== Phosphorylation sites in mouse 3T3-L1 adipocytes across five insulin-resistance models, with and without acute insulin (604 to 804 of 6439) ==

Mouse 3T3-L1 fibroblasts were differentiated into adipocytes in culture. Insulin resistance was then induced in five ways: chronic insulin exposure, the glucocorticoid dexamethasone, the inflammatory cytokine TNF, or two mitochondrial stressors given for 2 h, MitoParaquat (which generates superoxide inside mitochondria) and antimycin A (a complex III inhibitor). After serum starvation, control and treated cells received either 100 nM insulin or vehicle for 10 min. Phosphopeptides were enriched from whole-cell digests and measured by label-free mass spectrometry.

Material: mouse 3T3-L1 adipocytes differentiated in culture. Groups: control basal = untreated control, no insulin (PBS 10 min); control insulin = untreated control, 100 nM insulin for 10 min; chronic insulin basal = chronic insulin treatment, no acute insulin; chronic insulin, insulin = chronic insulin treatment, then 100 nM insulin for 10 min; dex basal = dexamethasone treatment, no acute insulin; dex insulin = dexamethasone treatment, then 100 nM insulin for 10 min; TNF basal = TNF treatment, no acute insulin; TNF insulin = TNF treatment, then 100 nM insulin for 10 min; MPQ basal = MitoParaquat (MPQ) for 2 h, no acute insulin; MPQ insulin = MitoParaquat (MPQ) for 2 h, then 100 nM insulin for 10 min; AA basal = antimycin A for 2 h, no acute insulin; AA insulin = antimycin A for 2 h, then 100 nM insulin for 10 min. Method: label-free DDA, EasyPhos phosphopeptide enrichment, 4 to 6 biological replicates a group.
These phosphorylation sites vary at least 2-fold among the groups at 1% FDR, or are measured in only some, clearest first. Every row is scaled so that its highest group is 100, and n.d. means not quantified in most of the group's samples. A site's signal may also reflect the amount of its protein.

gene	residue	accession	protein	control basal	control insulin	chronic insulin basal	chronic insulin, insulin	dex basal	dex insulin	TNF basal	TNF insulin	MPQ basal	MPQ insulin	AA basal	AA insulin
Synm	S172	Q70IV5	Synemin	n.d.	n.d.	n.d.	n.d.	100	85	13	11	6	6	7	n.d.
Ybx3	S328	Q9JKB3	Y-box-binding protein 3	33	11	38	15	100	33	54	25	44	14	36	19
Trim47	S591	Q8C0E3	E3 ubiquitin-protein ligase TRIM47	29	34	30	29	29	51	74	100	17	21	15	21
Cobll1	S300	Q3UMF0	Cordon-bleu protein-like 1	40	29	51	53	90	100	38	29	39	32	27	21
Tcea1	S97	P10711	Transcription elongation factor A protein 1	56	5	100	20	30	17	75	8	89	7	89	18
Afg2a	S244	Q3UMC0	ATPase family gene 2 protein homolog A	21	100	n.d.	17	15	64	16	51	13	61	15	48
Anxa2	S12	P07356	Annexin A2	68	66	100	93	15	17	59	60	68	54	81	74
Ripk2	S412	P58801	Receptor-interacting serine/threonine-protein kinase 2	17	12	17	18	22	21	100	79	17	12	13	16
Ahnak	S2438	E9Q616	AHNAK nucleoprotein	9	n.d.	n.d.	1	49	9	3	n.d.	5	5	100	70
Nup98	T670	Q6PFD9	Nuclear pore complex protein Nup98-Nup96	25	69	28	32	37	100	30	49	20	58	21	43
Clip2	S295	Q9Z0H8	CAP-Gly domain-containing linker protein 2	41	31	43	48	21	19	100	82	48	41	45	36
Parva	S4 and/or S8	Q9EPC1	Alpha-parvin	55	45	74	54	23	19	100	74	58	43	45	30
Plekhm1	T435	Q7TSI1	Pleckstrin homology domain-containing family M member 1	3	n.d.	n.d.	9	2	92	n.d.	100	2	n.d.	1	55
Sh3pxd2a	S1008	O89032	SH3 and PX domain-containing protein 2A	45	48	24	24	100	79	38	38	36	45	70	68
Stambpl1	S242	Q76N33	AMSH-like protease	77	62	67	76	17	21	97	100	70	53	58	54
Nucb1	S456	Q02819	Nucleobindin-1	77	72	74	73	25	20	99	83	88	76	100	85
Rps6kb1	S427	Q8BSK8	Ribosomal protein S6 kinase beta-1	18	99	5	48	10	100	3	74	14	86	12	50
C2cd5	T285	Q7TPS5	C2 domain-containing protein 5	26	100	22	55	8	62	21	45	22	86	19	57
Cobll1	S521	Q3UMF0	Cordon-bleu protein-like 1	22	79	36	42	21	100	16	48	20	69	15	44
Stmn1	S25	P54227	Stathmin	19	76	13	36	12	94	54	100	12	63	11	43
Hexim1	S52	Q8R409	Protein HEXIM1	35	85	15	16	19	75	34	59	38	100	29	74
Ttyh2	Y509	Q3TH73	Protein tweety homolog 2	24	74	24	67	4	14	10	48	23	100	12	40
Atl2	S24	Q6PA06	Atlastin-2	3	53	n.d.	29	40	100	5	32	11	41	16	35
Add1	S12	Q9QYC0	Alpha-adducin	29	100	18	28	n.d.	51	25	57	23	84	17	60
Prkag2	S113	Q91WG5	5'-AMP-activated protein kinase subunit gamma-2	13	100	8	65	9	78	15	67	20	96	13	65
Larp1	T762	Q6ZQ58	La-related protein 1	22	53	18	50	38	100	16	37	19	52	6	15
Cobll1	S1028	Q3UMF0	Cordon-bleu protein-like 1	29	49	56	65	75	100	56	58	23	43	24	32
Tnks1bp1	S178	P58871	182 kDa tankyrase-1-binding protein	33	63	44	66	16	36	81	100	35	74	31	50
Rilpl1	S13	Q9JJC6	RILP-like protein 1	17	86	19	40	21	68	36	100	9	76	n.d.	39
Pdxdc1	T691	Q99K01	Pyridoxal-dependent decarboxylase domain-containing protein 1	31	75	14	18	30	100	32	73	30	75	22	37
Sphk2	S379	Q9JIA7	Sphingosine kinase 2	29	75	11	17	32	100	19	48	27	81	22	48
Irf9	S139	Q61179	Interferon regulatory factor 9	47	43	42	60	13	16	100	87	41	49	36	38
Son	S1021	Q9QX47	Protein SON	13	60	11	9	24	100	34	45	13	72	17	58
Anks1a	S903	P59672	Ankyrin repeat and SAM domain-containing protein 1A	51	100	30	46	45	85	35	76	41	98	24	65
Phkb	S19	Q7TSH2	Phosphorylase b kinase regulatory subunit beta	97	24	74	13	100	43	39	7	100	20	70	46
Iws1	S666	Q8C1D8	Protein IWS1 homolog	5	100	n.d.	9	7	84	6	66	3	90	7	66
Zbtb16	S256	Q3UQ17	Zinc finger and BTB domain containing 16	19	18	12	n.d.	90	100	12	12	15	15	16	n.d.
Srrm2	S1453	Q8BTI8	Serine/arginine repetitive matrix protein 2	92	46	58	n.d.	n.d.	2	48	n.d.	65	66	65	100
Eif4g1	S1081	Q6NZJ6	Eukaryotic translation initiation factor 4 gamma 1	100	23	57	19	62	29	46	18	88	16	52	19
Sik2	T484	Q8CFH6	Serine/threonine-protein kinase SIK2	75	51	n.d.	4	100	87	43	26	95	70	43	37
Afap1	S669	Q80YS6	Actin filament-associated protein 1	69	64	100	92	24	25	57	50	68	62	64	58
Pnn	S66	O35691	Pinin	27	40	13	13	47	90	38	51	26	49	62	100
Irs1	S343	P35569	Insulin receptor substrate 1	100	50	36	30	22	21	64	32	84	56	77	37
Ccdc88a	S1417	Q5SNZ0	Girdin	27	100	18	n.d.	26	72	22	77	25	85	15	59
Ahnak2	S346	Q3URZ6	AHNAK nucleoprotein 2	17	59	21	82	14	59	38	100	31	87	29	67
Sorbs1	S1201	Q62417	Sorbin and SH3 domain-containing protein 1	27	78	58	100	16	45	26	64	26	81	14	36
Golga3	S277	P55937	Golgin subfamily A member 3	8	n.d.	n.d.	n.d.	38	31	7	n.d.	n.d.	n.d.	100	83
Mtor	S1261	Q9JLN9	Serine/threonine-protein kinase mTOR	10	6	n.d.	n.d.	55	38	7	n.d.	5	5	100	83
Slc9a1	S603	Q61165	Sodium/hydrogen exchanger 1	62	29	24	16	70	57	32	22	54	36	89	100
Tbc1d4	T759	Q8BYJ6	TBC1 domain family member 4	3	100	n.d.	21	25	27	n.d.	34	<1	87	4	29
Ddi2	S194	A2ADY9	Protein DDI1 homolog 2	n.d.	35	n.d.	6	n.d.	100	n.d.	19	n.d.	27	n.d.	19
Tfdp1	S23	Q08639	Transcription factor Dp-1	37	47	37	38	21	25	98	100	33	41	30	34
Ehd2	S484	Q8BH64	EH domain-containing protein 2	25	100	18	61	30	83	20	99	22	95	36	74
Tgoln1	T239	Q62313	Trans-Golgi network integral membrane protein 1	65	49	61	60	14	15	100	83	78	82	87	81
Peak1	Y632	Q69Z38	Inactive tyrosine-protein kinase PEAK1	32	57	36	74	57	100	4	11	23	49	8	29
Fam120c	S436	Q8C3F2	Constitutive coactivator of PPAR-gamma-like protein 2	11	100	5	12	6	43	10	42	11	64	4	47
Osbpl5	S67	Q9ER64	Oxysterol-binding protein-related protein 5	15	100	22	20	n.d.	66	4	28	11	69	9	31
Fam13a	S267	Q8BGI4	Protein FAM13A	31	47	20	23	86	100	16	21	32	57	31	40
Lrrc47	S430	Q505F5	Leucine-rich repeat-containing protein 47	30	72	26	39	59	100	34	66	25	69	21	50
Rbbp6	S1625	P97868	E3 ubiquitin-protein ligase RBBP6	30	98	13	15	45	65	27	67	26	72	32	100
Pcdh1	S940	Q8CFX3	Protocadherin 1	80	63	85	100	23	21	73	62	86	83	87	74
Map1a	T504	Q9QYR6	Microtubule-associated protein 1A	27	93	40	55	17	13	48	78	15	100	34	71
Mia3	S362	Q8BI84	Transport and Golgi organization protein 1 homolog	86	78	60	66	5	7	84	69	83	93	100	92
Sh3kbp1	S631	Q8R550	SH3 domain-containing kinase-binding protein 1	48	36	56	62	30	25	100	79	60	47	45	35
Foxo1	S284	Q9R1E0	Forkhead box protein O1	26	22	26	28	100	74	26	23	30	27	29	25
Unc119	S37	Q9Z2R6	Protein unc-119 homolog A	64	74	100	99	19	22	46	48	56	62	58	52
Tenm4	T178	Q3UHK6	Teneurin-4	59	76	79	84	16	6	100	78	63	50	99	48
Pxn	S83	Q8VI36	Paxillin	24	89	30	49	22	79	28	71	26	100	25	66
Akap1	S103	O08715	A-kinase anchor protein 1, mitochondrial	24	19	11	18	25	16	20	23	17	20	100	96
Kpna2	S62	P52293	Importin subunit alpha-1	n.d.	n.d.	n.d.	n.d.	8	18	85	100	n.d.	12	7	9
Jcad	S1248	Q5DTX6	Junctional cadherin 5-associated protein	32	24	82	100	36	21	28	25	32	27	23	21
Ahnak	S4318	E9Q616	AHNAK nucleoprotein	70	47	47	38	15	5	100	52	74	50	81	64
Sipa1l3	S1358	G3X9J0	Signal-induced proliferation-associated 1-like protein 3	52	38	100	83	26	23	51	37	54	40	45	41
Cobll1	S1044	Q3UMF0	Cordon-bleu protein-like 1	31	42	51	60	83	100	48	48	27	38	26	31
Ahctf1	S1928	Q8CJF7	Protein ELYS	15	64	11	6	47	100	19	47	20	65	16	54
Fosl2	S200	P47930	Fos-related antigen 2	28	22	74	100	49	39	91	78	27	23	25	23
Tenm4	S196	Q3UHK6	Teneurin-4	61	50	44	34	13	11	100	79	69	69	49	45
Hcar2	S325	Q9EP66	Hydroxycarboxylic acid receptor 2	97	90	75	70	17	15	75	100	78	77	65	85
Slain2	S350	Q8CI08	SLAIN motif-containing protein 2	65	16	100	75	43	18	64	24	83	32	57	20
Map4	S901	P27546	Microtubule-associated protein 4	14	6	n.d.	n.d.	58	29	16	12	17	13	100	58
Foxo1	S467	Q9R1E0	Forkhead box protein O1	30	20	30	32	100	77	31	25	32	28	32	26
Pdzd8	S973	B9EJ80	PDZ domain-containing protein 8	29	100	17	37	54	82	15	68	30	94	54	96
Tjp1	Y898	P39447	Tight junction protein 1	9	30	7	46	9	82	12	39	8	100	6	63
Brd8	S456	Q8R3B7	Bromodomain-containing protein 8	65	23	59	39	100	47	76	31	66	29	79	49
Atxn1	S62	P54254	Ataxin-1	n.d.	99	n.d.	9	n.d.	100	n.d.	76	n.d.	95	n.d.	65
Map3k2	S153	Q61083	Mitogen-activated protein kinase kinase kinase 2	41	75	33	16	71	100	42	51	39	67	27	55
Szt2	S3230	A2A9C3	KICSTOR complex protein SZT2	12	100	10	63	11	55	n.d.	78	10	82	n.d.	53
Syne2	S4188	Q6ZWQ0	Nesprin-2	6	100	2	3	6	71	4	47	11	n.d.	3	n.d.
Gtf2f1	S433	Q3THK3	General transcription factor IIF subunit 1	72	23	100	73	99	39	94	35	75	34	55	27
Arhgap31	S850	A6X8Z5	Rho GTPase-activating protein 31	37	31	38	38	14	7	100	89	29	27	32	n.d.
Kank1	S325	E9Q238	KN motif and ankyrin repeat domains 1	46	100	24	52	41	94	30	72	43	95	34	67
Arhgef17	S486	Q80U35	Rho guanine nucleotide exchange factor 17	41	66	28	33	56	87	70	100	31	55	24	39
Aak1	T651	Q3UHJ0	AP2-associated protein kinase 1	31	10	8	18	97	96	27	46	33	18	100	91
Ripk2	S178	P58801	Receptor-interacting serine/threonine-protein kinase 2	8	7	10	4	20	15	100	80	4	3	8	7
Tra2a	S237	Q6PFR5	Transformer-2 protein homolog alpha	14	88	10	12	15	100	15	50	18	74	20	58
Cep170b	S1166	Q80U49	Centrosomal protein of 170 kDa protein B	23	72	22	73	28	98	26	83	24	100	20	75
Ahnak	T4342	E9Q616	AHNAK nucleoprotein	33	80	37	77	21	99	47	88	31	100	31	64
Ccm2	S402	Q8K2Y9	Cerebral cavernous malformations protein 2 homolog	6	68	17	24	27	100	10	55	12	91	11	61
Immt	S387	Q8CAQ8	MICOS complex subunit Mic60	65	54	13	10	48	57	100	87	39	56	42	43
Phldb2	T546	Q8K1N2	Pleckstrin homology-like domain family B member 2	45	63	42	57	9	24	84	100	42	49	44	55
Cep170b	S882	Q80U49	Centrosomal protein of 170 kDa protein B	25	27	12	11	100	64	28	31	n.d.	22	83	74
Lrrfip1	S302	Q3UZ39	Leucine-rich repeat flightless-interacting protein 1	31	66	48	80	25	51	78	100	15	63	14	39
Marcksl1	T148	P28667	MARCKS-related protein	28	23	30	34	9	n.d.	100	82	26	24	30	25
Tbc1d4	S598	Q8BYJ6	TBC1 domain family member 4	50	42	53	27	100	57	18	14	38	25	24	14
Kank2	T14 and/or S19	Q8BX02	KN motif and ankyrin repeat domain-containing protein 2	94	26	59	36	48	28	64	23	100	34	66	26
Irf2bpl	S526	Q8K3X4	Probable E3 ubiquitin-protein ligase IRF2BPL	27	26	41	47	100	94	39	35	28	28	29	27
Prickle2	S696	Q80Y24	Prickle-like protein 2	95	81	91	92	26	19	69	58	93	92	100	84
Sh3kbp1	S274	Q8R550	SH3 domain-containing kinase-binding protein 1	23	39	26	46	20	28	65	100	25	55	16	27
Triobp	S841	Q99KW3	TRIO and F-actin-binding protein	7	16	53	100	5	11	19	23	8	11	6	11
Timm17b	T155	Q9Z0V7	Mitochondrial import inner membrane translocase subunit Tim17-B	73	61	10	14	28	36	78	100	63	60	47	50
Irs1	S3	P35569	Insulin receptor substrate 1	46	100	17	29	19	34	28	69	44	83	34	55
Abi1	S231	Q8CBW3	Abl interactor 1	n.d.	60	n.d.	36	59	100	21	76	n.d.	80	14	64
Gps1	S463	Q99LD4	COP9 signalosome complex subunit 1	13	8	1	n.d.	15	14	2	4	12	11	100	93
Fth1	S5	P09528	Ferritin heavy chain	29	32	42	45	32	28	100	69	21	22	22	17
Rps6ka4	S771	Q9Z2B9	Ribosomal protein S6 kinase alpha-4	18	100	n.d.	n.d.	12	61	17	78	18	76	12	59
Hspa12b	S25 and/or S29	Q9CZJ2	Heat shock 70 kDa protein 12B	78	100	53	64	14	20	47	73	68	77	65	88
Ahnak	S213	E9Q616	AHNAK nucleoprotein	55	22	100	66	39	10	83	38	57	22	57	21
Cped1	S561	B2RX70	Cadherin-like and PC-esterase domain containing 1	100	95	42	42	18	22	41	49	91	85	94	91
Prrc2b	S415	Q7TPM1	Protein PRRC2B	20	57	22	49	43	100	32	89	23	93	21	64
Smcr8	S488	Q3UMB5	Guanine nucleotide exchange protein SMCR8	34	32	7	11	100	56	32	33	32	28	71	83
Ncor1	S509	Q60974	Nuclear receptor corepressor 1	20	100	n.d.	n.d.	26	86	n.d.	53	n.d.	72	15	53
Dclk1	S337	Q9JLM8	Serine/threonine-protein kinase DCLK1	33	37	53	52	15	25	100	94	29	34	35	29
Runx1t1	S390	Q61909	Protein CBFA2T1	36	36	30	32	17	15	100	85	47	39	47	46
Cmc2	S71	Q8K199	COX assembly mitochondrial protein 2 homolog	75	59	24	17	100	55	68	74	75	82	53	47
Ccdc6	T373	D3YZP9	Coiled-coil domain-containing protein 6	14	69	12	100	14	54	21	89	12	84	7	51
Htatsf1	S613	Q8BGC0	17S U2 SnRNP complex component HTATSF1	48	43	14	18	100	87	79	56	47	49	63	54
Cabin1	T2121	G3X8Q1	Calcineurin-binding protein cabin-1	15	88	9	11	19	57	29	66	11	100	13	28
Tbc1d15	S662	Q9CXF4	TBC1 domain family member 15	13	100	8	14	n.d.	86	16	56	9	77	10	59
Larp1	S743	Q6ZQ58	La-related protein 1	20	79	12	51	41	100	10	73	16	70	10	36
Lsp1	T166	P19973	Lymphocyte-specific protein 1	57	39	41	49	14	18	25	26	85	75	100	80
Ophn1	T736	Q99J31	Oligophrenin-1	72	74	100	83	20	21	56	52	64	63	67	71
Slc9a6	S658	A1L3P4	Sodium/hydrogen exchanger 6	14	14	11	11	30	29	8	9	13	12	75	100
Stk39	S382	Q9Z1W9	STE20/SPS1-related proline-alanine-rich protein kinase	58	80	88	78	10	7	31	45	69	82	76	100
Tns1	S1118	E9Q0S6	Tensin-1	36	100	27	32	24	93	20	41	23	72	19	44
Afap1	S666	Q80YS6	Actin filament-associated protein 1	28	85	96	100	8	16	32	74	39	67	44	76
Layn	S299	Q8C351	Layilin	25	18	44	44	100	56	93	62	27	22	29	24
Wnk4	S783	Q80UE6	Serine/threonine-protein kinase WNK4	38	37	40	31	100	92	21	21	36	35	38	36
Kif5b	S945	Q61768	Kinesin-1 heavy chain	14	39	8	20	39	52	15	40	16	51	97	100
Pik3c2a	S261	Q61194	Phosphatidylinositol 4-phosphate 3-kinase C2 domain-containing subunit alpha	30	100	19	20	16	73	26	49	17	74	20	48
Lrrfip1	S547	Q3UZ39	Leucine-rich repeat flightless-interacting protein 1	36	27	90	100	24	17	79	61	40	34	44	30
Hspb1	S86	P14602	Heat shock protein beta-1	13	14	14	n.d.	100	79	17	13	15	8	23	15
Etv6	S169	P97360	Transcription factor ETV6	5	45	9	n.d.	n.d.	100	17	53	n.d.	56	3	31
Tle1	S284	Q62440	Transducin-like enhancer protein 1	24	19	n.d.	n.d.	98	100	n.d.	6	16	n.d.	12	17
Marcksl1	S104	P28667	MARCKS-related protein	36	25	27	23	21	12	100	74	32	29	35	28
Tsc22d4	T57	Q9EQN3	TSC22 domain family protein 4	74	21	96	86	45	25	100	46	81	35	55	23
Crtc2	S493	Q3U182	CREB-regulated transcription coactivator 2	4	74	9	9	9	100	10	53	4	70	10	58
Dync1i2	S81	O88487	Cytoplasmic dynein 1 intermediate chain 2	26	100	34	51	25	83	42	74	18	82	17	54
Jpt2	S30	Q6PGH2	Jupiter microtubule associated homolog 2	10	56	11	57	7	23	41	100	13	70	6	47
Phldb2	T400	Q8K1N2	Pleckstrin homology-like domain family B member 2	41	63	24	52	9	16	61	100	33	65	35	62
Atg2b	S1741	Q80XK6	Autophagy-related protein 2 homolog B	31	100	30	34	20	71	30	57	18	72	17	62
Dlc1	S89	Q9R0Z9	Rho GTPase-activating protein 7	58	29	64	58	100	59	47	23	65	37	59	38
Eepd1	S16	Q3TGW2	Endonuclease/exonuclease/phosphatase family domain-containing protein 1	25	22	23	17	31	35	16	15	21	17	100	98
Trim28	S489	Q62318	Transcription intermediary factor 1-beta	19	100	n.d.	18	n.d.	75	14	58	n.d.	90	18	65
Plekho2	S403	Q8K124	Pleckstrin homology domain-containing family O member 2	29	29	32	27	18	17	100	93	37	42	40	29
Nolc1	S625	E9Q5C9	Nucleolar and coiled-body phosphoprotein 1	22	81	7	12	24	95	29	72	17	100	18	65
Irf2bpl	S195	Q8K3X4	Probable E3 ubiquitin-protein ligase IRF2BPL	30	29	46	53	100	92	44	41	33	31	33	27
Hps1	S282	O08983	BLOC-3 complex member HPS1	n.d.	100	n.d.	10	n.d.	67	n.d.	76	n.d.	79	n.d.	62
Nrip1	S543	Q8CBD1	Nuclear receptor-interacting protein 1	37	40	n.d.	11	98	100	n.d.	7	38	48	33	37
Pi4ka	S1439	E9Q3L2	Phosphatidylinositol 4-kinase alpha	69	30	28	17	100	83	47	29	52	24	62	50
Pnpla7	S379	A2AJ88	Patatin-like phospholipase domain-containing protein 7	63	62	28	10	68	85	33	43	47	49	87	100
Frat1	S243	P70339	Proto-oncogene FRAT1	76	61	36	32	30	18	58	48	100	86	99	80
Caskin2	T919	Q8VHK1	Caskin-2	n.d.	52	n.d.	23	3	100	n.d.	12	2	35	<1	25
Cast	S120	P51125	Calpastatin	18	32	57	100	20	17	31	42	24	42	28	36
Lgalsl	S25	Q8VED9	Galectin-related protein	27	52	31	47	51	100	35	62	26	55	23	36
Sash1	S1020	P59808	SAM and SH3 domain-containing protein 1	10	67	2	17	8	85	12	100	5	72	4	36
Gprc5b	S355	Q923Z0	G-protein coupled receptor family C group 5 member B	78	63	100	100	24	29	53	67	76	68	62	71
Dock1	T1767	Q8BUR4	Dedicator of cytokinesis protein 1	7	100	n.d.	8	n.d.	36	n.d.	93	11	86	4	76
Tns1	S1062	E9Q0S6	Tensin-1	79	20	89	63	68	26	100	42	67	21	71	38
Sash1	S400	P59808	SAM and SH3 domain-containing protein 1	21	38	19	27	85	100	61	93	24	57	35	43
Nudc	T99	O35685	Nuclear migration protein nudC	14	47	11	18	22	100	26	39	14	54	11	31
Amotl1	S728	Q9D4H4	Angiomotin-like protein 1	38	20	38	35	100	96	35	20	47	31	47	31
Dmtn	S28	Q9WV69	Dematin	2	100	2	n.d.	n.d.	17	n.d.	43	n.d.	85	2	43
Slc15a4	S292	Q91W98	Solute carrier family 15 member 4	22	21	18	20	30	41	16	18	18	17	80	100
Ahdc1	S1498 and/or T1502	Q6PAL7	Transcription factor Gibbin	16	82	24	28	18	93	25	77	22	100	23	57
Mfsd8	S18	Q8BH31	Major facilitator superfamily domain-containing protein 8	10	100	9	16	6	36	13	49	4	85	8	51
Rbm33	S1032	Q9CXK9	RNA-binding protein 33	35	100	32	37	41	84	32	63	24	81	32	80
Phldb1	S382	Q6PDH0	Pleckstrin homology-like domain family B member 1	46	65	29	43	37	100	49	61	43	73	29	46
Gga2	S414	Q6P5E6	ADP-ribosylation factor-binding protein GGA2	7	100	6	24	n.d.	67	6	41	6	77	5	40
Fundc2	S5	Q9D6K8	FUN14 domain-containing protein 2	5	4	n.d.	n.d.	14	34	n.d.	n.d.	n.d.	n.d.	86	100
Akap12	S543	Q9WTQ5	A-kinase anchor protein 12	75	57	83	87	23	16	57	51	90	81	100	72
Tfg	S198	Q9Z1A1	TFG protein	36	38	90	100	17	17	48	45	30	28	46	46
Cbll1	S201	Q9JIY2	E3 ubiquitin-protein ligase Hakai	15	100	21	39	n.d.	95	14	56	17	87	11	58
Limch1	S757	Q3UH68	LIM and calponin homology domains-containing protein 1	65	100	63	76	25	39	74	100	56	97	60	79
Sorbs1	S1205	Q62417	Sorbin and SH3 domain-containing protein 1	60	19	100	35	99	23	38	4	62	9	39	22
Tgoln1	S231	Q62313	Trans-Golgi network integral membrane protein 1	57	48	91	100	17	17	62	55	75	69	76	70
Plekhg3	S1291	Q4VAC9	Pleckstrin homology domain-containing family G member 3	30	94	25	32	21	70	61	100	18	79	18	45
Scara5	S18	Q8K299	Scavenger receptor class A member 5	16	14	14	17	100	97	26	24	17	16	18	17
Ahnak	S2948	E9Q616	AHNAK nucleoprotein	27	14	29	18	69	27	33	18	36	21	100	53
Tns1	S792	E9Q0S6	Tensin-1	54	45	30	28	100	85	32	28	41	42	86	86
Rrm2	S20	P11157	Ribonucleoside-diphosphate reductase subunit M2	20	31	21	18	8	14	90	100	15	15	13	14
Mcm2	S21	P97310	DNA replication licensing factor MCM2	31	30	16	15	9	14	86	100	16	28	20	21
Rab11fip5	S480	Q8R361	Rab11 family-interacting protein 5	54	35	54	70	19	25	100	77	56	49	59	36
Irs2	T677	P81122	Insulin receptor substrate 2	n.d.	n.d.	4	39	6	n.d.	n.d.	97	9	100	8	79
Stard13	S572	Q923Q2	StAR-related lipid transfer protein 13	28	58	22	30	72	100	28	48	26	49	15	37
Nab2	S171	Q61127	NGFI-A-binding protein 2	37	34	95	100	26	24	59	51	36	31	33	34
Sparcl1	S70	P70663	SPARC-like protein 1	90	60	84	87	23	15	95	70	100	90	98	80
Marcks	T79	P26645	Myristoylated alanine-rich C-kinase substrate	80	60	57	63	13	12	100	79	57	69	68	62
Gja1	S364	P23242	Gap junction alpha-1 protein	17	13	100	84	20	14	20	19	17	10	15	15
Frmd4a	S696	Q8BIE6	FERM domain-containing protein 4A	35	48	48	86	24	33	65	100	28	51	31	46
Ifngr1	S379	P15261	Interferon gamma receptor 1	22	31	24	30	100	91	34	41	25	39	33	35
Itsn1	S623	Q9Z0R4	Intersectin-1	10	20	14	14	86	76	18	18	16	17	73	100